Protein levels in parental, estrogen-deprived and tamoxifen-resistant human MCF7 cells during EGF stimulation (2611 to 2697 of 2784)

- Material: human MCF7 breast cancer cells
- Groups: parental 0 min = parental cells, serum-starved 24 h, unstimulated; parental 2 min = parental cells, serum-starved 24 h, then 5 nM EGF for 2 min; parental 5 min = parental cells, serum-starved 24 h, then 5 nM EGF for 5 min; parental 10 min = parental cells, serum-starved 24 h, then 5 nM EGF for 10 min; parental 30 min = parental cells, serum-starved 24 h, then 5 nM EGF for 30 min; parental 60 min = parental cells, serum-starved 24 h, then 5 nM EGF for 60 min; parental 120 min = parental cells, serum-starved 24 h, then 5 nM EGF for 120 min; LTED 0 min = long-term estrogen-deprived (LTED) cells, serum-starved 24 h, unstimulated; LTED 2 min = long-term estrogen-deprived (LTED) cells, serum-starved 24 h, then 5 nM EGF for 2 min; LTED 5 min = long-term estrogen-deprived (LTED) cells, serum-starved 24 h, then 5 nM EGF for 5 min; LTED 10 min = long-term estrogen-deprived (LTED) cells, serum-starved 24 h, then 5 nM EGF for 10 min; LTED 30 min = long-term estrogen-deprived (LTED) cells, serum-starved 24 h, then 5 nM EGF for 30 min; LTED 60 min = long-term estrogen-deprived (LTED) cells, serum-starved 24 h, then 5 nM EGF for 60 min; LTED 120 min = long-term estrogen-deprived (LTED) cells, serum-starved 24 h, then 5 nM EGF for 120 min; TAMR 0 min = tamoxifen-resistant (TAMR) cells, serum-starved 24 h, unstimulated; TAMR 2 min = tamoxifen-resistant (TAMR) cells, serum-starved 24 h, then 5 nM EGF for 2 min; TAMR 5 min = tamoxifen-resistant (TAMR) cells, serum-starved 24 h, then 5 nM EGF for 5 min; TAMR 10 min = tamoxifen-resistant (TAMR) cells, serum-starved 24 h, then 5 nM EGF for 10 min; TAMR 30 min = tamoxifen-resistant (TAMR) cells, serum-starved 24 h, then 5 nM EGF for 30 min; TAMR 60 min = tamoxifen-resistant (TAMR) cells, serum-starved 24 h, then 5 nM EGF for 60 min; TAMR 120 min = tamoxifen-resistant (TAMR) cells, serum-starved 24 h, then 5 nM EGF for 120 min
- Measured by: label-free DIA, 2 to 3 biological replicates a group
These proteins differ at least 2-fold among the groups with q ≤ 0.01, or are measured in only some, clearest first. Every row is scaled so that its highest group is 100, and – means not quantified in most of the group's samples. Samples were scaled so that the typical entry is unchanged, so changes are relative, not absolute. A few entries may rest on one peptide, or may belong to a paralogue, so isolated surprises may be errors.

| gene name | accession | protein | parental 0 min | parental 2 min | parental 5 min | parental 10 min | parental 30 min | parental 60 min | parental 120 min | LTED 0 min | LTED 2 min | LTED 5 min | LTED 10 min | LTED 30 min | LTED 60 min | LTED 120 min | TAMR 0 min | TAMR 2 min | TAMR 5 min | TAMR 10 min | TAMR 30 min | TAMR 60 min | TAMR 120 min |
| --- | --- | --- | --- | --- | --- | --- | --- | --- | --- | --- | --- | --- | --- | --- | --- | --- | --- | --- | --- | --- | --- | --- | --- |
| FAM89B | Q8N5H3 | Leucine repeat adapter protein 25 | 85 | 94 | 82 | 100 | 82 | 88 | 92 | 40 | 69 | 62 | 75 | 65 | 62 | 69 | 95 | 84 | 73 | 98 | 82 | 74 | 93 |
| ZBTB9 | Q96C00 | Zinc finger and BTB domain-containing protein 9 | 62 | 60 | 56 | 66 | 62 | 56 | 58 | 100 | 83 | 81 | 78 | 86 | 72 | 84 | 35 | 41 | 65 | 47 | 42 | 53 | 56 |
| ATXN7L3 | Q14CW9 | Ataxin-7-like protein 3 | 58 | 45 | 52 | 39 | 42 | 54 | 49 | 79 | 79 | 69 | 71 | 72 | 66 | 53 | 96 | 85 | 93 | 100 | 77 | 94 | 87 |
| DCAF10 | Q5QP82 | DDB1- and CUL4-associated factor 10 | 82 | 88 | 82 | 93 | 89 | 68 | 87 | 84 | 39 | 41 | 78 | 39 | 50 | – | 98 | 90 | 90 | 100 | 89 | 96 | 95 |
| RWDD3 | Q9Y3V2 | RWD domain-containing protein 3 | 62 | 88 | 87 | 97 | 100 | 71 | 93 | 33 | 45 | 72 | 91 | 88 | 60 | 84 | 72 | 57 | – | 72 | 52 | 62 | 66 |
| BIRC2 | Q13490 | Baculoviral IAP repeat-containing protein 2 | 68 | 61 | 59 | 65 | 53 | 60 | 67 | 74 | 77 | 70 | 100 | 72 | 84 | 84 | 37 | 45 | 69 | 34 | 32 | – | 50 |
| PPP2CB | P62714 | Serine/threonine-protein phosphatase 2A catalytic subunit beta isoform | 47 | 47 | 42 | 41 | 46 | 38 | 39 | 85 | 98 | 80 | 83 | 100 | 84 | 82 | 42 | 47 | 50 | 46 | 41 | 46 | 46 |
| SLC39A1 | Q9NY26 | Zinc transporter ZIP1 | 95 | 75 | 98 | 100 | 90 | 91 | 92 | 44 | 95 | 68 | 57 | 62 | 65 | 54 | 39 | 57 | 66 | 57 | 55 | 60 | 55 |
| FGL2 | Q14314 | Fibroleukin | 49 | – | 37 | – | 50 | 38 | – | – | 41 | – | – | – | – | – | – | 71 | – | 87 | – | 100 | 71 |
| MSMO1 | Q15800 | Methylsterol monooxygenase 1 | 88 | 85 | 86 | 88 | 90 | 100 | 93 | 62 | 79 | 89 | 72 | 94 | 86 | 61 | 37 | 60 | 84 | 54 | 62 | 49 | 54 |
| EIF1B | O60739 | Eukaryotic translation initiation factor 1b | 54 | 48 | 53 | 53 | 55 | 53 | 52 | 73 | 100 | 74 | 76 | 76 | 80 | 80 | 54 | 48 | 55 | 54 | 55 | 61 | 59 |
| DBNDD1 | Q9H9R9 | Dysbindin domain-containing protein 1 | 96 | 100 | 62 | 70 | 91 | 75 | 76 | – | – | – | – | 36 | 47 | – | 38 | 55 | – | – | – | – | – |
| RNF135 | Q8IUD6 | E3 ubiquitin-protein ligase RNF135 | 100 | 97 | 83 | 96 | 89 | 92 | 92 | – | – | 44 | 55 | – | – | – | – | – | – | – | – | – | – |
| ERBB3 | P21860 | Receptor tyrosine-protein kinase erbB-3 | 81 | 81 | 81 | 81 | 84 | 82 | 81 | 88 | 100 | 95 | 98 | 90 | 95 | 93 | 48 | 47 | 59 | 55 | 55 | 54 | 57 |
| USP51 | Q70EK9 | Ubiquitin carboxyl-terminal hydrolase 51 | 40 | 48 | 48 | – | – | 54 | – | – | – | 92 | 83 | 100 | 81 | 91 | 34 | 54 | – | 48 | – | 58 | – |
| C3orf33 | Q6P1S2 | Protein C3orf33 | 65 | 52 | 61 | 63 | 62 | 41 | 77 | – | 32 | 46 | 57 | 50 | 51 | 50 | 76 | 95 | 88 | 100 | 88 | 76 | 92 |
| SERINC3 | Q13530 | Serine incorporator 3 | 70 | 91 | 83 | 95 | 98 | 66 | 100 | 54 | – | 56 | – | 45 | 55 | 58 | – | 51 | 67 | 43 | 51 | – | 62 |
| CENPP | Q6IPU0 | Centromere protein P | 56 | 49 | 47 | 59 | 56 | 48 | 47 | 100 | 72 | 74 | 64 | 71 | 71 | 67 | 46 | 48 | 46 | 52 | 48 | 54 | 49 |
| FMN1 | Q68DA7 | Formin-1 | 93 | 100 | 93 | 95 | 72 | 91 | 89 | 31 | 61 | – | 46 | 39 | 42 | 56 | – | 89 | – | – | – | – | – |
| SS18 | Q15532 | Protein SSXT | 100 | 100 | 94 | 95 | 98 | 79 | 79 | 54 | 58 | 59 | 69 | 53 | 45 | 77 | 58 | 56 | 49 | 52 | 59 | 43 | 43 |
| ZFAND6 | Q6FIF0 | AN1-type zinc finger protein 6 | 77 | 79 | 79 | 67 | 78 | 73 | 82 | 100 | 53 | 39 | 50 | 51 | 40 | 58 | 36 | 32 | 43 | 32 | 29 | 37 | 35 |
| TMEM263 | Q8WUH6 | Transmembrane protein 263 | 92 | 93 | 99 | 94 | 100 | 84 | 74 | 41 | 59 | 48 | 58 | 45 | 49 | 37 | 97 | 71 | 81 | 77 | 90 | 57 | 67 |
| SLC22A5 | O76082 | Organic cation/carnitine transporter 2 | 87 | 95 | 92 | 88 | 89 | 74 | 100 | 57 | 80 | 58 | 56 | 50 | 47 | 53 | 69 | 86 | 63 | 88 | 82 | 74 | 94 |
| TRAF3 | Q13114 | TNF receptor-associated factor 3 | 54 | 55 | – | 40 | 35 | 38 | 50 | 73 | 79 | 81 | 76 | 100 | 84 | 97 | – | 66 | – | – | – | – | – |
| LAMTOR4 | Q0VGL1 | Ragulator complex protein LAMTOR4 | 56 | 47 | 65 | 70 | 60 | 45 | 41 | 77 | 70 | 81 | 96 | 62 | 100 | 68 | 37 | 72 | 44 | 40 | 58 | 74 | 44 |
| AP1AR | Q63HQ0 | AP-1 complex-associated regulatory protein | 46 | 44 | 47 | 43 | 40 | 48 | 47 | 97 | 95 | 100 | 80 | 78 | 85 | 92 | 60 | 55 | 57 | 47 | 47 | 60 | 56 |
| ACTBL2 | Q562R1 | Beta-actin-like protein 2 | 58 | 48 | 50 | 55 | 51 | 50 | 54 | 72 | 58 | 66 | 62 | 58 | 66 | 60 | 83 | 82 | 78 | 85 | 100 | 83 | 85 |
| GTF2A2 | P52657 | Transcription initiation factor IIA subunit 2 | 56 | 52 | 65 | 49 | 58 | 65 | 62 | 81 | 82 | 100 | 86 | 99 | 88 | 81 | 49 | 58 | 58 | 59 | 62 | 61 | 61 |
| SHQ1 | Q6PI26 | Protein SHQ1 homolog | 52 | 57 | 56 | – | – | 51 | – | 100 | 84 | 78 | 95 | 85 | 77 | 38 | – | – | – | – | – | – | – |
| TMEM141 | Q96I45 | Transmembrane protein 141 | – | – | – | – | – | – | – | – | – | – | – | – | – | – | 59 | 33 | 100 | 32 | 79 | – | 55 |
| RAB26 | Q9ULW5 | Ras-related protein Rab-26 | – | – | – | – | – | – | – | 76 | 80 | 98 | 100 | 93 | 89 | 81 | – | – | 45 | – | – | – | – |
| COA6 | Q5JTJ3 | Cytochrome c oxidase assembly factor 6 homolog | 84 | 77 | 73 | 80 | 83 | 82 | 76 | 54 | 47 | 40 | 58 | 56 | 60 | 53 | 100 | 86 | 94 | 76 | 86 | 96 | 94 |
| FAM136A | Q96C01 | Protein FAM136A | 66 | 68 | 60 | 61 | 63 | 56 | 58 | 51 | 55 | 53 | 56 | 51 | 52 | 49 | 100 | 79 | 81 | 75 | 72 | 85 | 72 |
| NMT2 | O60551 | Glycylpeptide N-tetradecanoyltransferase 2 | 100 | 79 | 78 | 70 | 83 | 87 | 85 | 66 | 63 | 51 | 48 | 58 | 64 | 60 | 79 | 74 | 55 | 77 | 81 | 66 | 69 |
| TMEM167B | Q9NRX6 | Protein kish-B | 40 | 47 | 51 | 41 | 46 | 47 | 44 | 52 | – | 41 | 51 | 74 | 56 | 50 | 85 | 100 | 67 | 93 | 87 | 50 | 87 |
| UBE2E2 | Q96LR5 | Ubiquitin-conjugating enzyme E2 E2 | 45 | 48 | 51 | 43 | 46 | 45 | 44 | 99 | 79 | 89 | 61 | 94 | 86 | 72 | 75 | 84 | 91 | 92 | 82 | 58 | 100 |
| AKAP5 | P24588 | A-kinase anchor protein 5 | 50 | 49 | 42 | – | – | 56 | – | 73 | 69 | 73 | 81 | 71 | 87 | 100 | – | 38 | 66 | 43 | – | – | 61 |
| ALKBH3 | Q96Q83 | Alpha-ketoglutarate-dependent dioxygenase alkB homolog 3 | 67 | 62 | 59 | 51 | 59 | 47 | 81 | 57 | 58 | 57 | 51 | 55 | 89 | 100 | 47 | – | 60 | 35 | – | 39 | – |
| GTPBP8 | Q8N3Z3 | GTP-binding protein 8 | 95 | 94 | 89 | 42 | 83 | 100 | 94 | 36 | 36 | 58 | 62 | 71 | 72 | 72 | 64 | 87 | 75 | 61 | 79 | – | – |
| TSC22D1 | Q15714 | TSC22 domain family protein 1 | 50 | 56 | 57 | 60 | 48 | 52 | 42 | 82 | 71 | 80 | 66 | 75 | 100 | 74 | 67 | 48 | 43 | 57 | 51 | 48 | 58 |
| ZNF865 | P0CJ78 | Zinc finger protein 865 | 46 | 59 | 55 | 57 | 54 | 55 | 51 | 100 | 97 | 91 | 94 | 78 | 68 | 93 | 60 | 59 | 68 | 53 | 62 | 60 | 57 |
| KLHDC3 | Q9BQ90 | Kelch domain-containing protein 3 | 78 | 70 | 72 | 67 | 67 | 65 | 89 | 100 | 79 | 83 | 92 | 96 | 77 | 72 | 35 | 36 | 53 | 50 | 37 | 49 | 56 |
| DYNC2I1 | Q8WVS4 | Cytoplasmic dynein 2 intermediate chain 1 | 75 | 78 | 93 | 91 | 98 | 100 | 93 | 55 | 54 | 66 | 38 | 81 | 76 | 78 | 77 | 83 | 62 | 75 | 73 | 42 | 72 |
| PANK2 | Q9BZ23 | Pantothenate kinase 2, mitochondrial | 80 | 88 | 82 | 75 | 81 | 80 | 77 | 86 | 85 | 96 | 97 | 88 | 97 | 100 | 54 | 53 | 53 | 55 | 56 | 48 | 51 |
| IFT88 | Q13099 | Intraflagellar transport protein 88 homolog | 80 | 68 | 77 | 79 | 100 | 77 | 62 | 70 | 88 | 83 | 96 | 83 | 85 | 82 | 63 | 52 | 64 | 47 | 55 | 49 | 58 |
| ALG3 | Q92685 | Dol-P-Man:Man(5)GlcNAc(2)-PP-Dol alpha-1,3-mannosyltransferase | 53 | 51 | 59 | 49 | 54 | 50 | 55 | 71 | 52 | 53 | 40 | 61 | 61 | 44 | 68 | 85 | 95 | 100 | 81 | 86 | 77 |
| CYTH2 | Q99418 | Cytohesin-2 | 100 | 94 | 82 | 90 | 63 | 83 | 73 | 100 | 64 | 90 | 72 | 87 | 95 | 91 | 42 | 35 | 52 | – | 46 | 38 | 69 |
| USP42 | Q9H9J4 | Ubiquitin carboxyl-terminal hydrolase 42 | 76 | 100 | 79 | 80 | 83 | 77 | 82 | 47 | 40 | 48 | 48 | 49 | 38 | 67 | 78 | 68 | 57 | 64 | 66 | 48 | 74 |
| ALKBH7 | Q9BT30 | Alpha-ketoglutarate-dependent dioxygenase alkB homolog 7, mitochondrial | 72 | 89 | 69 | 69 | 96 | 100 | 78 | – | 45 | 51 | 34 | 45 | 63 | 58 | – | 39 | 100 | 44 | 42 | 48 | 47 |
| PRKD1 | Q15139 | Serine/threonine-protein kinase D1 | 83 | 100 | 96 | 89 | 75 | 90 | 88 | 60 | 63 | 76 | 73 | 60 | 71 | 62 | 54 | 42 | 51 | 55 | 62 | 59 | 56 |
| DAPK3 | O43293 | Death-associated protein kinase 3 | – | 41 | 47 | – | – | 44 | – | – | – | – | 56 | – | – | 32 | 55 | 50 | – | 89 | 100 | 97 | 81 |
| RUBCN | Q92622 | Run domain Beclin-1-interacting and cysteine-rich domain-containing protein | – | 45 | 48 | – | 52 | 47 | 57 | 32 | – | – | – | – | – | 38 | 54 | 95 | – | 100 | – | 100 | 96 |
| RXYLT1 | Q9Y2B1 | Ribitol-5-phosphate xylosyltransferase 1 | 61 | 49 | 52 | 58 | 65 | 58 | 47 | 34 | 100 | 79 | 63 | 63 | 60 | 67 | 86 | 82 | 54 | 80 | 91 | 78 | 74 |
| BAHD1 | Q8TBE0 | Bromo adjacent homology domain-containing 1 protein | 65 | 58 | 61 | 65 | 55 | 49 | 59 | 100 | 97 | 93 | 85 | 95 | 91 | 89 | 56 | 63 | 59 | 55 | 55 | – | 62 |
| COX5A | P20674 | Cytochrome c oxidase subunit 5A, mitochondrial | 79 | 64 | 65 | 63 | 63 | 58 | 58 | 48 | 51 | 45 | 52 | 38 | 43 | 40 | 100 | 85 | 86 | 99 | 72 | 58 | 87 |
| ZNF250 | P15622 | Zinc finger protein 250 | 85 | 100 | 96 | 92 | 100 | 68 | 90 | 40 | 61 | 65 | 62 | 62 | 51 | 64 | 69 | 66 | 68 | 72 | 62 | 57 | 64 |
| IFT80 | Q9P2H3 | Intraflagellar transport protein 80 homolog | 82 | 87 | 86 | 85 | 92 | 70 | 73 | 87 | 96 | 96 | 90 | 100 | 93 | 89 | 67 | 48 | 74 | 46 | 72 | – | 59 |
| ZDHHC12 | Q96GR4 | Palmitoyltransferase ZDHHC12 | 54 | 51 | 44 | 51 | 49 | 54 | 55 | 52 | 44 | 66 | 69 | 68 | 61 | 47 | 66 | 100 | 98 | 85 | 85 | 83 | 65 |
| ZNF385A | Q96PM9 | Zinc finger protein 385A | 52 | 63 | 56 | 49 | 59 | 54 | 55 | 96 | 98 | 100 | 97 | 97 | 94 | 95 | 73 | 77 | 95 | 71 | 77 | 73 | 82 |
| IFT20 | Q8IY31 | Intraflagellar transport protein 20 homolog | 73 | 64 | 70 | 72 | 63 | 71 | 53 | 83 | 86 | 91 | 79 | 81 | 100 | 92 | 49 | 55 | 59 | 57 | 61 | 49 | 60 |
| PSMB10 | P40306 | Proteasome subunit beta type-10 | 100 | 66 | 99 | 99 | 93 | 100 | 98 | 44 | 60 | 63 | 48 | 67 | 42 | 85 | 66 | 70 | 81 | 67 | 86 | 100 | 64 |
| KIAA1191 | Q96A73 | Putative monooxygenase p33MONOX | 56 | 50 | 55 | 54 | 48 | 48 | 44 | 58 | 61 | 64 | 66 | 57 | 67 | 71 | 96 | 87 | 100 | 84 | 75 | 79 | 79 |
| LRATD1 | Q96KN4 | Protein LRATD1 | – | – | – | – | – | – | – | – | – | – | – | – | – | – | 88 | 37 | 72 | 50 | 74 | 86 | 100 |
| CLSTN2 | Q9H4D0 | Calsyntenin-2 | – | – | – | – | – | – | – | 99 | 46 | 41 | 76 | 72 | 100 | 70 | – | – | – | – | – | – | – |
| TIMM23 | O14925 | Mitochondrial import inner membrane translocase subunit Tim23 | 57 | 49 | 56 | 77 | 68 | 79 | 53 | 53 | 64 | 40 | 46 | 67 | 49 | 39 | 55 | 69 | 100 | 66 | 78 | 69 | 59 |
| PCNX3 | Q9H6A9 | Pecanex-like protein 3 | 73 | 97 | 91 | 95 | 79 | 100 | 87 | 39 | 60 | 56 | 44 | 45 | 58 | – | – | 55 | 62 | 68 | 56 | – | 80 |
| TSKU | Q8WUA8 | Tsukushi | 82 | 86 | 85 | 88 | 90 | 98 | 100 | 66 | 37 | 99 | 85 | 87 | 80 | 99 | – | 48 | – | – | – | – | – |
| SLC19A1 | P41440 | Reduced folate transporter | 53 | 53 | 51 | 53 | 47 | 49 | 57 | 68 | 71 | 63 | 57 | 67 | 54 | 58 | 73 | 87 | 100 | 77 | 67 | 80 | 76 |
| USP6 | P35125 | Ubiquitin carboxyl-terminal hydrolase 6 | 71 | 91 | 79 | 100 | 88 | 79 | 86 | 58 | 56 | 40 | 56 | 52 | 38 | 61 | 57 | 36 | 49 | 66 | 58 | 61 | 53 |
| AFAP1 | Q8N556 | Actin filament-associated protein 1 | 49 | 54 | 51 | 55 | 57 | 60 | 48 | 73 | 69 | 67 | 100 | 95 | 97 | 96 | 75 | 79 | 56 | 80 | 80 | 82 | 79 |
| TMEM259 | Q4ZIN3 | Membralin | 92 | 93 | 95 | 75 | 91 | 92 | 100 | 54 | 56 | 61 | 56 | 62 | 66 | 48 | 64 | 76 | 84 | 62 | 77 | 64 | 70 |
| DCHS2 | Q6V1P9 | Protocadherin-23 | 62 | 66 | 60 | 63 | 56 | 54 | 63 | 100 | 91 | 83 | 84 | 97 | 77 | 86 | 58 | 49 | 68 | 52 | 47 | 54 | 55 |
| RNASEL | Q05823 | 2-5A-dependent ribonuclease | 78 | 72 | 84 | 75 | 67 | 70 | 73 | 100 | 48 | 82 | 89 | 88 | 84 | 71 | 47 | 54 | 42 | 50 | 51 | 45 | 52 |
| FXYD3 | Q14802 | FXYD domain-containing ion transport regulator 3 | 58 | 48 | 52 | 61 | 55 | 51 | 52 | 63 | 59 | 60 | 58 | 57 | 55 | 57 | 100 | 76 | 75 | 76 | 85 | 81 | 79 |
| RLIM | Q9NVW2 | E3 ubiquitin-protein ligase RLIM | 68 | 91 | 89 | 77 | 79 | 81 | 91 | 73 | 74 | 78 | 80 | 63 | 62 | 100 | – | 39 | 48 | 44 | 49 | – | 57 |
| TMEM179B | Q7Z7N9 | Transmembrane protein 179B | 59 | 59 | 65 | 55 | 48 | 65 | 58 | 46 | 77 | 80 | 64 | 100 | 88 | 67 | 49 | 65 | 61 | 58 | 53 | 48 | 59 |
| PRICKLE3 | O43900 | Prickle planar cell polarity protein 3 | 75 | 100 | 75 | 74 | 79 | 85 | 87 | – | 42 | – | 39 | 57 | – | 65 | – | – | 55 | – | 46 | – | 45 |
| FOXN3/FOXN2 | O00409 | Forkhead box protein N3 | 78 | – | 81 | 78 | 80 | 82 | – | – | 88 | 91 | 100 | 95 | 91 | 95 | 45 | 45 | 62 | – | 59 | – | 52 |
| PCGF2 | P35227 | Polycomb group RING finger protein 2 | 69 | 58 | 56 | 53 | 52 | 56 | 45 | 58 | 97 | 84 | 81 | 100 | 75 | 74 | 61 | 65 | 92 | 68 | 66 | 85 | 62 |
| RAB9B | Q9NP90 | Ras-related protein Rab-9B | 34 | 43 | 40 | 35 | 45 | 41 | – | 64 | 61 | 95 | 69 | 89 | 100 | 73 | 53 | 66 | 78 | 64 | 64 | 62 | 79 |
| WWP1 | Q9H0M0 | NEDD4-like E3 ubiquitin-protein ligase WWP1 | 46 | 55 | 48 | 50 | 49 | 57 | 62 | 85 | 100 | 90 | 89 | 90 | 93 | 77 | 70 | 77 | 100 | 84 | 75 | 72 | 75 |
| RMND5B | Q96G75 | E3 ubiquitin-protein transferase RMND5B | 79 | 71 | 80 | 75 | 78 | 80 | 80 | 62 | 55 | 66 | 82 | 100 | 99 | 85 | – | 40 | 67 | 51 | 56 | – | 58 |
| TMEM62 | Q0P6H9 | Transmembrane protein 62 | 58 | 43 | 43 | – | 38 | 53 | 58 | 67 | 59 | 100 | 68 | 92 | 80 | 69 | 77 | 88 | 68 | 65 | 79 | – | 71 |
| ANTXR1 | Q9H6X2 | Anthrax toxin receptor 1 | 81 | 61 | 73 | 74 | 81 | 75 | 75 | 100 | 91 | 87 | 93 | 80 | 84 | 83 | 43 | 51 | 85 | 71 | 62 | 53 | 57 |
| BIRC5 | O15392 | Baculoviral IAP repeat-containing protein 5 | 62 | 62 | 49 | 53 | 56 | 52 | 58 | 79 | 99 | 88 | 77 | 95 | 100 | 92 | 91 | 80 | 69 | 72 | 77 | 65 | 72 |
| SLC25A17 | O43808 | Peroxisomal membrane protein PMP34 | 50 | 47 | 59 | 57 | 62 | 64 | 63 | 78 | 65 | 78 | 71 | 79 | 63 | 61 | 75 | 92 | 100 | 96 | 90 | 94 | 86 |
| ODF2 | Q5BJF6 | Outer dense fiber protein 2 | 45 | 64 | 65 | 84 | 82 | 71 | – | 54 | 74 | 100 | 54 | 73 | 64 | 78 | 42 | – | – | 36 | – | – | – |